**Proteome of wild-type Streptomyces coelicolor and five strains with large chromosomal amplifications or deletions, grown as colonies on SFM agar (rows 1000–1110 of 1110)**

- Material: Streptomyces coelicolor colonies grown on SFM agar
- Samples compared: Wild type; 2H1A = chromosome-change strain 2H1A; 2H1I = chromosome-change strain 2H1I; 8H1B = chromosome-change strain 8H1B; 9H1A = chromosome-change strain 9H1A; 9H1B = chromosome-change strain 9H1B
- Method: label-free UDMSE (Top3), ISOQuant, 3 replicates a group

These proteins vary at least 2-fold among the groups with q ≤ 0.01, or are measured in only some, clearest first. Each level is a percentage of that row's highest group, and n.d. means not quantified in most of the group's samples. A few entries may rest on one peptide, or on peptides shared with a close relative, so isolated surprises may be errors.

- SCO3325, Phospholipid/glycerol acyltransferase domain-containing protein  Wild type = 100, 2H1A = 76, 2H1I = 30, 8H1B = 86, 9H1A = 79, 9H1B = 96
- SCO2123, Esterase/lipase  Wild type = 100, 2H1A = 74, 2H1I = 41, 8H1B = 77, 9H1A = 34, 9H1B = 66
- SCO6522, Aminotransferase class I/classII large domain-containing protein  Wild type = 39, 2H1A = 65, 2H1I = 59, 8H1B = 45, 9H1A = 100, 9H1B = 35
- SCO3460, Oxidoreductase  Wild type = 54, 2H1A = 52, 2H1I = 51, 8H1B = 42, 9H1A = 100, 9H1B = 45
- SCO7255, Chemotaxis protein  Wild type = 100, 2H1A = 43, 2H1I = n.d., 8H1B = n.d., 9H1A = n.d., 9H1B = n.d.
- SCO1213  Wild type = 57, 2H1A = 51, 2H1I = 67, 8H1B = 45, 9H1A = 100, 9H1B = 51
- SCO3638, Two-component system regulator  Wild type = 86, 2H1A = 93, 2H1I = 33, 8H1B = 70, 9H1A = 69, 9H1B = 100
- SCO5251  Wild type = 31, 2H1A = 100, 2H1I = n.d., 8H1B = 38, 9H1A = 70, 9H1B = n.d.
- SCO6422  Wild type = 42, 2H1A = 63, 2H1I = 69, 8H1B = 59, 9H1A = 100, 9H1B = 57
- SCO6976, 5-deoxy-glucuronate isomerase  Wild type = 100, 2H1A = 66, 2H1I = n.d., 8H1B = 50, 9H1A = n.d., 9H1B = 62
- SCO5508, Oxidoreductase  Wild type = 100, 2H1A = 79, 2H1I = 61, 8H1B = 78, 9H1A = 50, 9H1B = 85
- SCO7360, YrdC-like domain-containing protein  Wild type = 100, 2H1A = 57, 2H1I = n.d., 8H1B = 48, 9H1A = n.d., 9H1B = n.d.
- SCO3115, SUKH-4 family immunity protein  Wild type = 81, 2H1A = 44, 2H1I = 100, 8H1B = 54, 9H1A = 73, 9H1B = 45
- SCO5300, DUF3291 domain-containing protein  Wild type = 44, 2H1A = 100, 2H1I = 84, 8H1B = 48, 9H1A = 55, 9H1B = 55
- sepF1, Cell division protein SepF 1  Wild type = 52, 2H1A = 100, 2H1I = n.d., 8H1B = 37, 9H1A = 83, 9H1B = n.d.
- SCO7252, Regulatory protein  Wild type = 100, 2H1A = 66, 2H1I = n.d., 8H1B = n.d., 9H1A = n.d., 9H1B = n.d.
- SCO1105, Secreted protein  Wild type = 100, 2H1A = 56, 2H1I = n.d., 8H1B = 40, 9H1A = n.d., 9H1B = 42
- nagF, PTS system N-acetylglucosamine-specific EIIB component  Wild type = 64, 2H1A = 75, 2H1I = 37, 8H1B = 67, 9H1A = 58, 9H1B = 100
- SCO5567, DNA methylase  Wild type = 39, 2H1A = 57, 2H1I = 83, 8H1B = 87, 9H1A = 100, 9H1B = 92
- SCO2439, Calcium-binding protein  Wild type = 39, 2H1A = 74, 2H1I = 81, 8H1B = 87, 9H1A = 100, 9H1B = 93
- SCO3967, Conserved hypothetical membrane protein  Wild type = 74, 2H1A = 42, 2H1I = 100, 8H1B = 70, 9H1A = 63, 9H1B = 91
- SCO3109  Wild type = 48, 2H1A = 75, 2H1I = 78, 8H1B = 63, 9H1A = 100, 9H1B = 35
- SCO2237, Lyase  Wild type = 100, 2H1A = 64, 2H1I = 45, 8H1B = 74, 9H1A = n.d., 9H1B = 72
- leuA, 2-isopropylmalate synthase  Wild type = 41, 2H1A = 51, 2H1I = 68, 8H1B = 52, 9H1A = 100, 9H1B = 50
- SCO1548, Transcription factor zinc-finger domain-containing protein  Wild type = 100, 2H1A = 66, 2H1I = 52, 8H1B = 54, 9H1A = 39, 9H1B = 50
- SCO6759, Phytoene synthase  Wild type = 50, 2H1A = 55, 2H1I = 77, 8H1B = 49, 9H1A = 100, 9H1B = 56
- SCO0563, WGR domain-containing protein  Wild type = 36, 2H1A = 100, 2H1I = 74, 8H1B = 51, 9H1A = 68, 9H1B = 62
- SCO6622, ATP/GTP binding protein  Wild type = 100, 2H1A = 42, 2H1I = 40, 8H1B = 43, 9H1A = 51, 9H1B = 39
- gcvT, Aminomethyltransferase  Wild type = 100, 2H1A = 75, 2H1I = 44, 8H1B = 56, 9H1A = 50, 9H1B = 59
- SCO3806, DUF2867 domain-containing protein  Wild type = 100, 2H1A = 47, 2H1I = n.d., 8H1B = 53, 9H1A = n.d., 9H1B = 51
- proB, Glutamate 5-kinase  Wild type = 33, 2H1A = 49, 2H1I = 100, 8H1B = 36, 9H1A = 68, 9H1B = 70
- SCO5397, Large Ala/Glu-rich protein  Wild type = 50, 2H1A = 45, 2H1I = 84, 8H1B = 55, 9H1A = 100, 9H1B = 57
- SCO5005, Hypothetical proten SCK15.07  Wild type = 100, 2H1A = 85, 2H1I = 57, 8H1B = 78, 9H1A = 43, 9H1B = 76
- SCO3041, AMP-dependent synthetase/ligase domain-containing protein  Wild type = 100, 2H1A = 57, 2H1I = 36, 8H1B = 48, 9H1A = n.d., 9H1B = 58
- pdxH, Pyridoxine/pyridoxamine 5'-phosphate oxidase  Wild type = 42, 2H1A = 94, 2H1I = 68, 8H1B = 100, 9H1A = 83, 9H1B = 98
- SCO3187, Putative regulatory protein FmdB zinc ribbon domain-containing protein  Wild type = 100, 2H1A = 52, 2H1I = 63, 8H1B = 48, 9H1A = 55, 9H1B = 54
- sodF1, Superoxide dismutase [Fe-Zn] 1  Wild type = 43, 2H1A = 70, 2H1I = 71, 8H1B = 57, 9H1A = 100, 9H1B = 72
- prfA, Peptide chain release factor 1  Wild type = 44, 2H1A = 59, 2H1I = 97, 8H1B = 71, 9H1A = 78, 9H1B = 100
- SCO5406, AIM24 family protein  Wild type = 54, 2H1A = 48, 2H1I = 56, 8H1B = 76, 9H1A = 58, 9H1B = 100
- SCO1747, DUF1684 domain-containing protein  Wild type = n.d., 2H1A = 100, 2H1I = 40, 8H1B = 77, 9H1A = n.d., 9H1B = 79
- SCO2850, 2-hydroxyhepta-2,4-diene-1,7-dioate isomerase  Wild type = 41, 2H1A = 85, 2H1I = 100, 8H1B = 70, 9H1A = 65, 9H1B = 77
- SCO1651, tRNA (adenine(58)-N(1))-methyltransferase TrmI  Wild type = 55, 2H1A = 49, 2H1I = 70, 8H1B = 47, 9H1A = 100, 9H1B = 47
- trpS1, Tryptophan--tRNA ligase 1  Wild type = 57, 2H1A = 100, 2H1I = 49, 8H1B = 71, 9H1A = 45, 9H1B = 83
- SCO6569, Secreted solute binding protein  Wild type = 61, 2H1A = 53, 2H1I = 100, 8H1B = 55, 9H1A = 99, 9H1B = 46
- SCO4441, DNA-binding protein  Wild type = 66, 2H1A = 42, 2H1I = 41, 8H1B = 52, 9H1A = 100, 9H1B = 53
- SCO4687, Uncharacterized protein  Wild type = 93, 2H1A = 66, 2H1I = 100, 8H1B = 97, 9H1A = 40, 9H1B = 87
- SCO5209, TetR-family transcriptional regulator  Wild type = 100, 2H1A = n.d., 2H1I = n.d., 8H1B = 41, 9H1A = n.d., 9H1B = n.d.
- SCO5642, TIR domain-containing protein  Wild type = 100, 2H1A = 69, 2H1I = 70, 8H1B = 49, 9H1A = 61, 9H1B = 59
- SCO1999, Methyltransferase type 11 domain-containing protein  Wild type = n.d., 2H1A = 50, 2H1I = 85, 8H1B = 56, 9H1A = 100, 9H1B = 52
- SCO5840, Transcriptional regulator  Wild type = 100, 2H1A = 72, 2H1I = 39, 8H1B = 61, 9H1A = n.d., 9H1B = 85
- SCO1669, ATP/GTP-binding protein  Wild type = 42, 2H1A = n.d., 2H1I = 93, 8H1B = n.d., 9H1A = 100, 9H1B = n.d.
- SCO5135  Wild type = 48, 2H1A = 70, 2H1I = 83, 8H1B = 65, 9H1A = 77, 9H1B = 100
- SCO3194, Lipoprotein  Wild type = 39, 2H1A = 100, 2H1I = 86, 8H1B = 94, 9H1A = n.d., 9H1B = 99
- SCO2764, Lipoprotein  Wild type = 53, 2H1A = 52, 2H1I = n.d., 8H1B = 87, 9H1A = 50, 9H1B = 100
- SCO4283, Sugar kinase  Wild type = 70, 2H1A = 58, 2H1I = 100, 8H1B = 45, 9H1A = 69, 9H1B = 68
- SCO4610, Integral membrane protein  Wild type = 47, 2H1A = 69, 2H1I = 65, 8H1B = 97, 9H1A = 76, 9H1B = 100
- SCO6145, Polymerase/histidinol phosphatase N-terminal domain-containing protein  Wild type = 50, 2H1A = 100, 2H1I = n.d., 8H1B = 49, 9H1A = n.d., 9H1B = 46
- SCO7585, MerR-family transcriptional regulator  Wild type = 50, 2H1A = 70, 2H1I = 56, 8H1B = 43, 9H1A = 100, 9H1B = n.d.
- SCO4402, Uncharacterized protein  Wild type = 74, 2H1A = 100, 2H1I = 60, 8H1B = 73, 9H1A = 49, 9H1B = 83
- SCO4378, TIGR03084 family protein  Wild type = 46, 2H1A = 61, 2H1I = 61, 8H1B = 50, 9H1A = 100, 9H1B = 52
- SCO4595, Oxidoreductase  Wild type = 62, 2H1A = 74, 2H1I = 81, 8H1B = 54, 9H1A = 100, 9H1B = 47
- SCO3702, DNA-binding protein  Wild type = 100, 2H1A = 48, 2H1I = n.d., 8H1B = 73, 9H1A = n.d., 9H1B = 73
- SCO6140, Two-component system response regulator  Wild type = 74, 2H1A = 51, 2H1I = 41, 8H1B = 88, 9H1A = 58, 9H1B = 100
- SCO4930, enoyl-CoA hydratase  Wild type = 57, 2H1A = 54, 2H1I = 99, 8H1B = 47, 9H1A = 100, 9H1B = 48
- SCO2287, Oxidoreductase  Wild type = 45, 2H1A = 71, 2H1I = 66, 8H1B = 69, 9H1A = 100, 9H1B = 61
- SCO2461, Secreted protein  Wild type = 92, 2H1A = 66, 2H1I = 46, 8H1B = 100, 9H1A = 46, 9H1B = 77
- SCO1397, EAL domain-containing protein  Wild type = 44, 2H1A = 67, 2H1I = 86, 8H1B = 72, 9H1A = 100, 9H1B = 43
- SCO3066  Wild type = 94, 2H1A = 100, 2H1I = 73, 8H1B = 87, 9H1A = 44, 9H1B = 83
- SCO2641, Resistance protein  Wild type = 73, 2H1A = 57, 2H1I = 73, 8H1B = 54, 9H1A = 100, 9H1B = 49
- SCO5574, HTH hxlR-type domain-containing protein  Wild type = 48, 2H1A = n.d., 2H1I = n.d., 8H1B = 100, 9H1A = n.d., 9H1B = 98
- SCO0427, Hydrolase  Wild type = 73, 2H1A = 63, 2H1I = 65, 8H1B = 46, 9H1A = 100, 9H1B = 66
- SCO1788, GCN5-related N-acetyltransferase-like domain-containing protein  Wild type = 48, 2H1A = 69, 2H1I = 70, 8H1B = 54, 9H1A = 100, 9H1B = 74
- SCO4185, Asparaginase  Wild type = n.d., 2H1A = n.d., 2H1I = 93, 8H1B = 45, 9H1A = 100, 9H1B = n.d.
- SCO4575  Wild type = 75, 2H1A = 68, 2H1I = 46, 8H1B = 97, 9H1A = 48, 9H1B = 100
- SCO0316, DNA-binding protein  Wild type = n.d., 2H1A = n.d., 2H1I = 49, 8H1B = n.d., 9H1A = 100, 9H1B = n.d.
- SCO4444, Glutathione peroxidase  Wild type = 100, 2H1A = n.d., 2H1I = n.d., 8H1B = n.d., 9H1A = n.d., 9H1B = 47
- tsaD, tRNA N6-adenosine threonylcarbamoyltransferase  Wild type = 72, 2H1A = 59, 2H1I = 49, 8H1B = 66, 9H1A = 68, 9H1B = 100
- SCO0364, Enoyl-CoA hydratase  Wild type = 49, 2H1A = 77, 2H1I = 66, 8H1B = 60, 9H1A = 100, 9H1B = n.d.
- SCO1785, Iron-siderophore uptake system ATP-binding component  Wild type = 100, 2H1A = 49, 2H1I = 64, 8H1B = 46, 9H1A = 44, 9H1B = 49
- SCO7466  Wild type = 100, 2H1A = n.d., 2H1I = 47, 8H1B = 56, 9H1A = n.d., 9H1B = n.d.
- SCO5026, Methyltransferase type 11 domain-containing protein  Wild type = 53, 2H1A = 49, 2H1I = 85, 8H1B = 59, 9H1A = 100, 9H1B = 86
- SCO5235, Sugar hydrolase  Wild type = 100, 2H1A = 44, 2H1I = 68, 8H1B = n.d., 9H1A = n.d., 9H1B = n.d.
- SCO2135, Secreted protein  Wild type = 63, 2H1A = 100, 2H1I = 49, 8H1B = 55, 9H1A = 53, 9H1B = 55
- rpe, Ribulose-phosphate 3-epimerase  Wild type = 57, 2H1A = 47, 2H1I = 100, 8H1B = 66, 9H1A = 97, 9H1B = 50
- SCO1145, MarR-family regulator  Wild type = 76, 2H1A = 92, 2H1I = 100, 8H1B = 81, 9H1A = 48, 9H1B = 87
- SCO5215, KANL3/Tex30 alpha/beta hydrolase-like domain-containing protein  Wild type = 90, 2H1A = 83, 2H1I = 72, 8H1B = 100, 9H1A = 47, 9H1B = 85
- SCO4006, Fatty acid CoA ligase  Wild type = 60, 2H1A = 60, 2H1I = 94, 8H1B = 63, 9H1A = 100, 9H1B = 48
- SCO1575, FAD:protein FMN transferase  Wild type = 58, 2H1A = 100, 2H1I = 51, 8H1B = 57, 9H1A = 48, 9H1B = 65
- SCO0384, Membrane protein  Wild type = 51, 2H1A = 81, 2H1I = 85, 8H1B = 49, 9H1A = 100, 9H1B = 51
- SCO5655, Aminotransferase  Wild type = 49, 2H1A = 69, 2H1I = 86, 8H1B = 70, 9H1A = 100, 9H1B = 75
- SCO4587, NADPH-dependent FMN reductase-like domain-containing protein  Wild type = n.d., 2H1A = n.d., 2H1I = 79, 8H1B = n.d., 9H1A = 100, 9H1B = n.d.
- SCO0999  Wild type = 100, 2H1A = 69, 2H1I = n.d., 8H1B = n.d., 9H1A = n.d., 9H1B = n.d.
- SCO0428, TetR family transcriptional regulator  Wild type = n.d., 2H1A = 61, 2H1I = n.d., 8H1B = 100, 9H1A = n.d., 9H1B = 61
- SCO7057, Esterase  Wild type = 100, 2H1A = 83, 2H1I = n.d., 8H1B = 71, 9H1A = n.d., 9H1B = 73
- SCO7293, AIM24 family protein  Wild type = 100, 2H1A = 75, 2H1I = n.d., 8H1B = n.d., 9H1A = n.d., 9H1B = n.d.
- SCO6791, Probable acyl-coA dehydrogenase  Wild type = n.d., 2H1A = n.d., 2H1I = 100, 8H1B = 77, 9H1A = n.d., 9H1B = 80
- SCO4759, Secreted protein  Wild type = 68, 2H1A = 76, 2H1I = n.d., 8H1B = 100, 9H1A = n.d., 9H1B = 75
- SCO1729, N-acetyltransferase domain-containing protein  Wild type = n.d., 2H1A = n.d., 2H1I = 61, 8H1B = n.d., 9H1A = 100, 9H1B = n.d.
- SCO0597  Wild type = 100, 2H1A = 75, 2H1I = n.d., 8H1B = 74, 9H1A = n.d., 9H1B = 78
- SCO2291  Wild type = n.d., 2H1A = n.d., 2H1I = 87, 8H1B = n.d., 9H1A = 100, 9H1B = n.d.
- SCO4257, Hydrolytic protein  Wild type = n.d., 2H1A = n.d., 2H1I = 100, 8H1B = n.d., 9H1A = 81, 9H1B = n.d.
- SCO7356, Oxidoreductase  Wild type = 100, 2H1A = n.d., 2H1I = n.d., 8H1B = n.d., 9H1A = n.d., 9H1B = n.d.
- SCO7654, Oxidoreductase  Wild type = 100, 2H1A = n.d., 2H1I = n.d., 8H1B = n.d., 9H1A = n.d., 9H1B = n.d.
- SCO7510  Wild type = 100, 2H1A = n.d., 2H1I = n.d., 8H1B = n.d., 9H1A = n.d., 9H1B = n.d.
- SCO7647, Calcium binding protein  Wild type = 100, 2H1A = n.d., 2H1I = n.d., 8H1B = n.d., 9H1A = n.d., 9H1B = n.d.
- SCO7452, O-methyltransferase  Wild type = 100, 2H1A = n.d., 2H1I = n.d., 8H1B = n.d., 9H1A = n.d., 9H1B = n.d.
- SCO7730, N-acetyltransferase domain-containing protein  Wild type = 100, 2H1A = n.d., 2H1I = n.d., 8H1B = n.d., 9H1A = n.d., 9H1B = n.d.
- SCO7451, ABM domain-containing protein  Wild type = 100, 2H1A = n.d., 2H1I = n.d., 8H1B = n.d., 9H1A = n.d., 9H1B = n.d.
- SCO7700, 2-methylisoborneol synthase  Wild type = 100, 2H1A = n.d., 2H1I = n.d., 8H1B = n.d., 9H1A = n.d., 9H1B = n.d.
- SCO7399, Possible binding-protein-dependent transport lipoprotein  Wild type = 100, 2H1A = n.d., 2H1I = n.d., 8H1B = n.d., 9H1A = n.d., 9H1B = n.d.
- SCO7455, Isochorismatase  Wild type = 100, 2H1A = n.d., 2H1I = n.d., 8H1B = n.d., 9H1A = n.d., 9H1B = n.d.